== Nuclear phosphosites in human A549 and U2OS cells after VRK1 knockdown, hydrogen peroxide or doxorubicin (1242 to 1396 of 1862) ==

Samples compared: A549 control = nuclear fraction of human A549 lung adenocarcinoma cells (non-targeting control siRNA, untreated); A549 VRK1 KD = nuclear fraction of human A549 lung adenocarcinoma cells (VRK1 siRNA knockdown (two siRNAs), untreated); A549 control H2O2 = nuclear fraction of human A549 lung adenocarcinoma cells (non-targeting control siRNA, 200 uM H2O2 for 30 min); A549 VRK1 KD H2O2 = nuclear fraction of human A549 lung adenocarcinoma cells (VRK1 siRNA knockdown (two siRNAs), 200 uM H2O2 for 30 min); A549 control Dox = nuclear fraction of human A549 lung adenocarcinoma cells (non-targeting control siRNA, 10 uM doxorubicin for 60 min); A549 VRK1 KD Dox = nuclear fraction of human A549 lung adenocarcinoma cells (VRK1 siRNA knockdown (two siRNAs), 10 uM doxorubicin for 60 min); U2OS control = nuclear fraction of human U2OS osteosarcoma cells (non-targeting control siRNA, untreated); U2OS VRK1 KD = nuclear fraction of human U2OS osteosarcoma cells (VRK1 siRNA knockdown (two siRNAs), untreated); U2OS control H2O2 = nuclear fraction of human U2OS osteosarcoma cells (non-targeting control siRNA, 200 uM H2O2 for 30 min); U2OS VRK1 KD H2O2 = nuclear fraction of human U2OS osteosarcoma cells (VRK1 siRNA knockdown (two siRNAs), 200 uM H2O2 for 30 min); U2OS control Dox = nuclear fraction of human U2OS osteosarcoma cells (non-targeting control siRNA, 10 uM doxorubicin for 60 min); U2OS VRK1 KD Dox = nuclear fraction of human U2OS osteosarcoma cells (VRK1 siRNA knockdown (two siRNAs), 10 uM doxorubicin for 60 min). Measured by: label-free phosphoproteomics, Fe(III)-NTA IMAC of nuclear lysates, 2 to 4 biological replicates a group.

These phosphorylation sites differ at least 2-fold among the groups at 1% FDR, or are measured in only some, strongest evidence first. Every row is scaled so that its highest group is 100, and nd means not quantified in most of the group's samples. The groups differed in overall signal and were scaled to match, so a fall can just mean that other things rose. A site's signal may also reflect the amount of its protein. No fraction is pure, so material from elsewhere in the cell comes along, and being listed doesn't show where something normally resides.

Symbol,Residue,Protein id,Protein,A549 control,A549 VRK1 KD,A549 control H2O2,A549 VRK1 KD H2O2,A549 control Dox,A549 VRK1 KD Dox,U2OS control,U2OS VRK1 KD,U2OS control H2O2,U2OS VRK1 KD H2O2,U2OS control Dox,U2OS VRK1 KD Dox
NHSL3,S979,Q9P206,NHS-like protein 3,48,32,39,29,37,27,97,93,100,75,74,61
SYNRG,S1075,Q9UMZ2,Synergin gamma,36,nd,33,28,40,28,61,84,61,56,74,100
AFAP1,S664,Q8N556,Actin filament-associated protein 1,100,68,69,64,77,82,24,nd,nd,nd,nd,nd
BBX,S844,Q8WY36,HMG box transcription factor BBX,37,39,49,35,67,55,90,100,72,72,79,86
DHX38,T117,Q92620,Pre-mRNA-splicing factor ATP-dependent RNA helicase PRP16,61,61,88,91,30,nd,68,67,100,89,68,50
GTPBP4,S468,Q9BZE4,GTP-binding protein 4,49,26,100,44,81,52,28,23,22,26,25,23
BRCA1,S114,P38398,Breast cancer type 1 susceptibility protein,17,44,nd,36,38,nd,nd,100,87,nd,73,97
SF3B1,T235,O75533,Splicing factor 3B subunit 1,72,71,84,73,43,30,99,89,100,97,66,48
BRPF3,S713,Q9ULD4,Bromodomain and PHD finger-containing protein 3,28,36,28,36,27,28,77,100,65,77,64,61
SFPQ,T687,P23246,"Splicing factor, proline- and glutamine-rich",95,100,78,92,90,96,46,46,46,56,37,46
C9orf78,S15 and/or S17,Q9NZ63,Splicing factor C9orf78,81,80,100,83,34,nd,67,97,74,100,33,nd
SP110,S244,Q9HB58,Sp110 nuclear body protein,25,35,49,40,49,33,90,100,68,86,61,58
AFAP1,S336 and/or T337,Q8N556,Actin filament-associated protein 1,78,70,79,68,93,100,30,nd,38,43,38,42
NUMA1,S1856,Q14980,Nuclear mitotic apparatus protein 1,nd,nd,nd,nd,nd,nd,nd,nd,100,17,nd,nd
MPRIP,S289,Q6WCQ1,Myosin phosphatase Rho-interacting protein,90,65,100,63,80,70,53,35,43,26,42,nd
LMNA,S407,P02545,Prelamin-A/C,65,65,100,89,80,60,47,43,56,49,33,26
TNKS1BP1,S1545,Q9C0C2,182 kDa tankyrase-1-binding protein,62,41,18,21,38,46,78,57,100,68,72,97
YTHDC2,S1202,Q9H6S0,3'-5' RNA helicase YTHDC2,37,52,48,58,100,59,24,25,25,25,28,27
MCM3,S704,P25205,DNA replication licensing factor MCM3,33,28,29,28,62,57,96,74,80,54,99,100
IRF2BP1,S453,Q8IU81,Interferon regulatory factor 2-binding protein 1,100,96,52,77,47,71,28,nd,21,nd,nd,nd
RBMX/RBMXL1,S280,P38159,"RNA-binding motif protein, X chromosome",29,45,59,54,27,nd,58,62,92,100,46,49
PLEC,S125,Q15149,Plectin,88,87,95,95,100,84,47,53,37,30,42,29
ZNF516,S116,Q92618,Zinc finger protein 516,38,41,50,38,51,48,93,98,100,91,80,78
MIDEAS,S461,Q6PJG2,Mitotic deacetylase-associated SANT domain protein,61,51,51,47,58,51,80,97,79,93,96,100
SAFB,S761,Q15424,Scaffold attachment factor B1,29,nd,nd,43,26,nd,58,58,70,100,nd,47
CHD8,S2519,Q9HCK8,Chromodomain-helicase-DNA-binding protein 8,43,40,35,37,100,86,38,39,33,38,64,73
DDX55,S544,Q8NHQ9,ATP-dependent RNA helicase DDX55,83,90,75,86,97,100,45,34,47,44,56,53
PLEKHA7,S907,Q6IQ23,Pleckstrin homology domain-containing family A member 7,100,84,81,87,90,78,42,28,nd,nd,nd,nd
SCML2,S590,Q9UQR0,Sex comb on midleg-like protein 2,nd,nd,nd,100,nd,nd,nd,29,29,21,nd,nd
LRWD1,S243,Q9UFC0,Leucine-rich repeat and WD repeat-containing protein 1,27,63,52,52,78,78,89,96,83,85,100,93
ARHGAP21,S924,Q5T5U3,Rho GTPase-activating protein 21,85,81,83,81,100,80,31,42,45,51,39,36
AHNAK,S135,Q09666,Neuroblast differentiation-associated protein AHNAK,87,35,100,43,89,37,28,19,35,30,55,42
AFAP1,S687,Q8N556,Actin filament-associated protein 1,94,nd,nd,nd,82,100,nd,nd,nd,19,nd,nd
SSR3,S105,Q9UNL2,Translocon-associated protein subunit gamma,68,74,40,57,100,82,27,36,25,47,24,30
PRRC2B,S416,Q5JSZ5,Protein PRRC2B,69,55,53,64,100,75,35,nd,24,nd,41,47
AHNAK,S5762,Q09666,Neuroblast differentiation-associated protein AHNAK,100,54,81,34,60,53,34,nd,20,nd,75,53
SRSF9,S195,Q13242,Serine/arginine-rich splicing factor 9,nd,nd,nd,100,19,nd,nd,nd,nd,nd,nd,nd
CCDC86,T3,Q9H6F5,Coiled-coil domain-containing protein 86,57,100,19,48,29,77,73,73,48,52,37,52
DLG5,S1263,Q8TDM6,Disks large homolog 5,51,37,57,42,61,45,79,100,77,94,69,63
LIMA1,S132,Q9UHB6,LIM domain and actin-binding protein 1,72,90,90,100,61,96,39,49,45,49,39,42
HECTD4,S1075,Q9Y4D8,Probable E3 ubiquitin-protein ligase HECTD4,27,nd,100,67,93,70,nd,nd,nd,nd,18,nd
FARP1,S433,Q9Y4F1,"FERM, ARHGEF and pleckstrin domain-containing protein 1",100,81,72,81,93,81,34,nd,nd,nd,nd,35
SIPA1L2,S194,Q9P2F8,Signal-induced proliferation-associated 1-like protein 2,80,100,62,89,89,100,37,28,36,nd,nd,nd
DLG1,S575,Q12959,Disks large homolog 1,43,18,21,28,37,32,51,52,52,34,100,54
SMARCAD1,S239 and/or S242,Q9H4L7,SWI/SNF-related matrix-associated actin-dependent regulator of chromatin subfamily A containing DEAD/H box 1,nd,nd,nd,nd,20,nd,nd,nd,nd,nd,63,100
ENAH,S125,Q8N8S7,Protein enabled homolog,30,19,35,28,47,33,28,33,68,92,67,100
KANK2,S540,Q63ZY3,KN motif and ankyrin repeat domain-containing protein 2,30,37,52,43,72,61,42,47,46,61,74,100
CENPF,S3079,P49454,Centromere protein F,28,28,40,40,39,49,56,66,77,87,81,100
RRP36,S73,Q96EU6,Ribosomal RNA processing protein 36 homolog,40,59,39,64,31,42,89,78,83,100,33,31
SPECC1L,S385,Q69YQ0,Cytospin-A,55,55,45,56,37,51,89,100,100,80,89,77
ABLIM1,S586,O14639,Actin-binding LIM protein 1,64,100,72,58,80,61,47,40,40,29,53,47
PRP4K,S32,Q13523,Serine/threonine-protein kinase PRP4 homolog,75,98,94,100,100,89,57,51,56,56,48,40
BPTF,S763,Q12830,Nucleosome-remodeling factor subunit BPTF,47,50,38,43,39,45,92,100,90,87,58,55
DDX21,S168 and/or S171 and/or S173,Q9NR30,Nucleolar RNA helicase 2,67,90,70,100,68,97,54,41,52,55,35,35
ZC3H11A,S132,O75152,Zinc finger CCCH domain-containing protein 11A,52,57,42,49,47,41,86,100,88,96,55,62
HNRNPA1,S365,P09651,Heterogeneous nuclear ribonucleoprotein A1,30,33,39,48,nd,nd,50,63,78,100,39,nd
NKAP,S7,Q8N5F7,NF-kappa-B-activating protein,89,94,85,100,73,70,56,46,54,50,42,39
MYBBP1A,S1267,Q9BQG0,Myb-binding protein 1A,44,74,85,100,91,84,43,46,48,39,34,25
CHAMP1,S286,Q96JM3,Chromosome alignment-maintaining phosphoprotein 1,37,42,54,53,56,47,69,74,77,84,88,100
CBX8,S265,Q9HC52,Chromobox protein homolog 8,51,69,95,100,77,91,28,32,32,39,42,42
NHSL3,S971,Q9P206,NHS-like protein 3,49,nd,34,nd,29,nd,66,84,61,77,72,100
RSL1D1,S361,O76021,Ribosomal L1 domain-containing protein 1,69,100,74,88,94,88,50,41,47,39,53,35
LARP1,S1056,Q6PKG0,La-related protein 1,61,61,57,74,100,72,35,nd,25,30,52,41
PSIP1,T141,O75475,PC4 and SFRS1-interacting protein,74,100,66,76,29,50,84,78,60,48,22,23
GIGYF2,S201,Q6Y7W6,GRB10-interacting GYF protein 2,54,65,93,100,93,96,40,33,77,64,44,65
TJP1,S912,Q07157,Tight junction protein 1,100,94,83,91,84,80,43,42,49,40,45,41
SRRM2,S890,Q9UQ35,Serine/arginine repetitive matrix protein 2,75,55,100,80,54,54,30,35,54,59,42,34
ZDHHC5,S429 and/or S432,Q9C0B5,Palmitoyltransferase ZDHHC5,86,93,74,100,77,87,50,30,42,39,33,nd
ZC3HC1,S395,Q86WB0,Zinc finger C3HC-type protein 1,100,66,82,77,70,77,34,31,31,22,65,66
BAG3,S377,O95817,BAG family molecular chaperone regulator 3,30,nd,nd,nd,21,nd,100,92,62,73,79,91
MPRIP,S292,Q6WCQ1,Myosin phosphatase Rho-interacting protein,90,65,100,55,80,70,53,35,43,26,42,nd
DST,S1382,Q03001,Dystonin,40,33,42,34,41,43,85,100,82,91,78,100
TOP2B,S1466,Q02880,DNA topoisomerase 2-beta,100,96,76,67,68,62,76,54,64,41,31,24
PHF3,S122,Q92576,PHD finger protein 3,64,nd,34,nd,39,43,95,100,82,92,57,76
TCOF1,S982,Q13428,Treacle protein,52,55,nd,nd,25,23,96,100,69,71,54,71
LMNB1,T575,P20700,Lamin-B1,63,59,46,48,27,41,100,94,95,99,80,98
NDUFV3,S105,P56181,"NADH dehydrogenase [ubiquinone] flavoprotein 3, mitochondrial",55,63,100,64,44,69,40,31,32,nd,24,23
ARID4B,S675,Q4LE39,AT-rich interactive domain-containing protein 4B,41,37,46,34,39,44,88,100,79,85,60,72
FMNL2,S171,Q96PY5,Formin-like protein 2,62,91,66,86,87,100,24,27,33,29,33,29
SHROOM2,S1297,Q13796,Protein Shroom2,26,nd,nd,26,30,32,65,67,86,57,100,91
TBX3,S371 and/or S375,O15119,T-box transcription factor TBX3,45,42,36,42,26,36,96,100,85,85,79,77
RAD21,S198,O60216,Double-strand-break repair protein rad21 homolog,21,nd,nd,nd,nd,nd,35,nd,47,nd,100,89
ZEB1,S313,P37275,Zinc finger E-box-binding homeobox 1,43,32,nd,nd,nd,30,45,54,nd,46,91,100
THOC5,S307,Q13769,THO complex subunit 5,73,74,96,93,100,93,39,31,48,41,54,44
SRRM1,S773,Q8IYB3,Serine/arginine repetitive matrix protein 1,86,66,92,83,100,90,35,29,56,52,66,57
MKI67,S1861,P46013,Proliferation marker protein Ki-67,50,81,74,94,71,100,43,44,47,67,27,41
SCRIB,S1140,Q14160,Protein scribble homolog,54,46,36,40,39,53,50,64,58,81,76,100
SERBP1,S197,Q8NC51,SERPINE1 mRNA-binding protein 1,100,100,64,64,92,92,57,42,46,39,46,nd
CCDC61,S373 and/or S376,Q9Y6R9,Centrosomal protein CCDC61,97,86,63,88,97,100,nd,nd,27,nd,nd,nd
RBM12B,S638,Q8IXT5,RNA-binding protein 12B,22,24,25,22,23,nd,84,100,33,nd,nd,nd
ZMYND8,S668,Q9ULU4,MYND-type zinc finger-containing chromatin reader ZMYND8,31,39,44,38,34,33,69,100,67,62,68,61
EPN1,S454,Q9Y6I3,Epsin-1,98,67,95,87,88,100,40,32,31,33,63,59
NUMA1,S1945,Q14980,Nuclear mitotic apparatus protein 1,22,nd,49,nd,41,nd,nd,66,93,100,79,82
HNRNPUL2,T165 and/or S168,Q1KMD3,Heterogeneous nuclear ribonucleoprotein U-like protein 2,93,61,100,69,50,33,56,49,62,52,36,36
DBN1,S601,Q16643,Drebrin,45,32,35,32,20,nd,78,79,93,60,99,100
GNL3L,S465,Q9NVN8,Guanine nucleotide-binding protein-like 3-like protein,28,42,29,36,100,98,nd,nd,nd,28,52,47
TCOF1,T983,Q13428,Treacle protein,54,57,nd,nd,26,24,100,100,72,74,56,74
ZNF428,S99,Q96B54,Zinc finger protein 428,nd,nd,nd,nd,25,37,nd,nd,nd,nd,83,100
DOCK7,S2129,Q96N67,Dedicator of cytokinesis protein 7,28,43,nd,62,23,32,63,100,69,91,76,nd
LARP1,T785,Q6PKG0,La-related protein 1,62,60,67,66,100,63,nd,nd,32,nd,53,nd
PLEC,S4634,Q15149,Plectin,100,57,78,53,47,42,32,32,39,22,48,44
RBBP7,S3,Q16576,Histone-binding protein RBBP7,nd,nd,nd,28,44,55,nd,nd,25,21,70,100
NUMA1,S1728,Q14980,Nuclear mitotic apparatus protein 1,nd,nd,52,46,73,68,42,30,45,73,87,100
AHCTF1,S1232,Q8WYP5,Protein ELYS,37,38,87,59,73,43,89,100,87,99,51,33
ZDHHC5,S425,Q9C0B5,Palmitoyltransferase ZDHHC5,66,93,74,100,77,87,50,30,42,39,33,nd
ZC3HC1,S370,Q86WB0,Zinc finger C3HC-type protein 1,100,98,31,40,31,48,53,50,34,21,84,85
ITPRID2,S1134,P28290,Protein ITPRID2,62,64,55,60,48,100,34,27,nd,23,32,nd
MTUS1,S541,Q9ULD2,Microtubule-associated tumor suppressor 1,80,62,43,35,89,100,nd,nd,nd,nd,36,30
ESF1,S198,Q9H501,ESF1 homolog,61,87,68,100,49,62,52,63,59,62,32,40
DDX24,S94,Q9GZR7,ATP-dependent RNA helicase DDX24,50,87,73,100,93,91,37,38,nd,37,57,44
ZMYM3,T795,Q14202,Zinc finger MYM-type protein 3,nd,nd,67,nd,23,nd,68,93,100,nd,nd,nd
SIPA1L3,S100,O60292,Signal-induced proliferation-associated 1-like protein 3,100,69,84,68,70,84,nd,nd,nd,nd,nd,22
KAT7,S124 and/or T128,O95251,Histone acetyltransferase KAT7,40,44,44,45,51,45,93,94,100,90,93,92
LIMA1,S490,Q9UHB6,LIM domain and actin-binding protein 1,38,54,41,60,31,49,67,87,70,100,61,88
XRN2,S487,Q9H0D6,5'-3' exoribonuclease 2,52,66,81,79,91,100,41,33,49,57,50,68
UPF1,S1127,Q92900,Regulator of nonsense transcripts 1,97,76,61,69,100,74,24,nd,nd,nd,nd,nd
ARID4A,S864,P29374,AT-rich interactive domain-containing protein 4A,50,49,43,31,35,nd,96,98,94,98,80,100
ADD1,S436,P35611,Alpha-adducin,nd,nd,nd,nd,21,nd,64,67,61,98,100,100
BRD1,S128,O95696,Bromodomain-containing protein 1,29,nd,42,59,26,47,87,98,88,100,82,40
SH3BP4,S246,Q9P0V3,SH3 domain-binding protein 4,36,31,56,39,59,37,49,56,44,41,70,100
MCM9,S915,Q9NXL9,DNA helicase MCM9,33,42,nd,36,87,100,33,35,nd,42,98,82
ACTN4/ACTN2/ACTN3/…,S159,O43707,Alpha-actinin-4,100,91,76,63,66,59,69,50,60,46,44,34
EXOSC9,S392 and/or S394,Q06265,Exosome complex component RRP45,100,93,80,64,42,44,81,82,65,53,48,43
PIK3C2B,S314,O00750,Phosphatidylinositol 4-phosphate 3-kinase C2 domain-containing subunit beta,nd,nd,nd,nd,nd,nd,37,62,53,99,57,100
CDK12,S325,Q9NYV4,Cyclin-dependent kinase 12,82,81,56,67,63,100,47,53,38,33,62,51
DUSP4,Y102 and/or Y108,Q13115,Dual specificity protein phosphatase 4,46,31,60,50,24,38,78,100,nd,nd,63,nd
PTPN14,S314,Q15678,Tyrosine-protein phosphatase non-receptor type 14,25,nd,nd,nd,nd,28,78,82,75,100,56,71
HNRNPA2B1,S225,P22626,Heterogeneous nuclear ribonucleoproteins A2/B1,48,nd,70,nd,nd,26,83,92,100,96,nd,nd
USP6NL,S585,Q92738,USP6 N-terminal-like protein,65,57,53,100,62,38,43,34,33,42,41,25
ZC3HC1,S24,Q86WB0,Zinc finger C3HC-type protein 1,92,98,71,87,74,100,31,32,31,23,72,84
HNRNPA1,S368,P09651,Heterogeneous nuclear ribonucleoprotein A1,nd,nd,28,43,44,nd,51,67,76,100,51,58
SSRP1,S437,Q08945,FACT complex subunit SSRP1,24,35,50,56,100,85,22,26,55,52,95,96
EP400P1/EP400,S172,Q6ZTU2,Putative EP400-like protein,23,27,71,46,50,43,70,73,87,100,53,59
PRP4K,S431 and/or S437,Q13523,Serine/threonine-protein kinase PRP4 homolog,66,83,74,86,98,100,42,42,39,41,47,49
EIF3F,S258,O00303,Eukaryotic translation initiation factor 3 subunit F,100,72,48,68,71,92,30,40,32,33,66,90
ACIN1,S295,Q9UKV3,Apoptotic chromatin condensation inducer in the nucleus,44,32,49,38,69,59,70,69,83,77,93,100
STAU2,T488,Q9NUL3,Double-stranded RNA-binding protein Staufen homolog 2,69,67,70,81,100,81,43,42,37,nd,52,47
EIF3G,T41,O75821,Eukaryotic translation initiation factor 3 subunit G,100,70,61,73,66,85,33,nd,25,nd,51,49
SRSF7,S192,Q16629,Serine/arginine-rich splicing factor 7,31,48,37,44,24,46,63,100,63,89,77,68
EFR3A,S220,Q14156,Protein EFR3 homolog A,92,85,100,87,81,69,nd,nd,39,31,nd,nd
MKI67,S2588,P46013,Proliferation marker protein Ki-67,54,84,65,97,68,100,42,46,33,58,nd,nd
MPRIP,S977,Q6WCQ1,Myosin phosphatase Rho-interacting protein,96,68,100,70,78,65,51,39,51,46,47,40
BICC1,S836,Q9H694,Protein bicaudal C homolog 1,100,78,79,44,99,61,26,nd,nd,nd,nd,nd
KAT7,S111,O95251,Histone acetyltransferase KAT7,41,63,30,nd,80,100,63,67,60,51,91,89
ZNF444,S232,Q8N0Y2,Zinc finger protein 444,59,75,100,82,nd,nd,35,30,30,40,97,86
INF2,S372,Q27J81,Inverted formin-2,73,99,100,92,78,84,27,30,nd,nd,nd,nd
SON,S2009 and/or S2011 and/or S2013,P18583,Protein SON,51,47,51,59,46,48,72,99,84,100,98,89
RBM14,S618,Q96PK6,RNA-binding protein 14,37,35,81,68,73,54,63,85,86,100,80,89
EPS15L1,S255,Q9UBC2,Epidermal growth factor receptor substrate 15-like 1,46,45,30,45,38,50,63,76,47,50,68,100
NKRF,S618,O15226,NF-kappa-B-repressing factor,27,35,100,70,74,63,nd,31,49,60,27,nd
RALY,T286,Q9UKM9,RNA-binding protein Raly,100,89,50,61,24,39,71,71,74,89,67,91
NFIA,S300,Q12857,Nuclear factor 1 A-type,100,96,92,83,45,47,80,78,62,50,43,36
PRPF40A,S34,O75400,Pre-mRNA-processing factor 40 homolog A,34,32,50,44,44,37,52,69,77,100,65,83
TCOF1,S156,Q13428,Treacle protein,55,51,25,30,36,56,90,100,67,81,67,86
SYNPO,S140,Q8N3V7,Synaptopodin,33,nd,nd,nd,nd,nd,62,61,100,81,90,68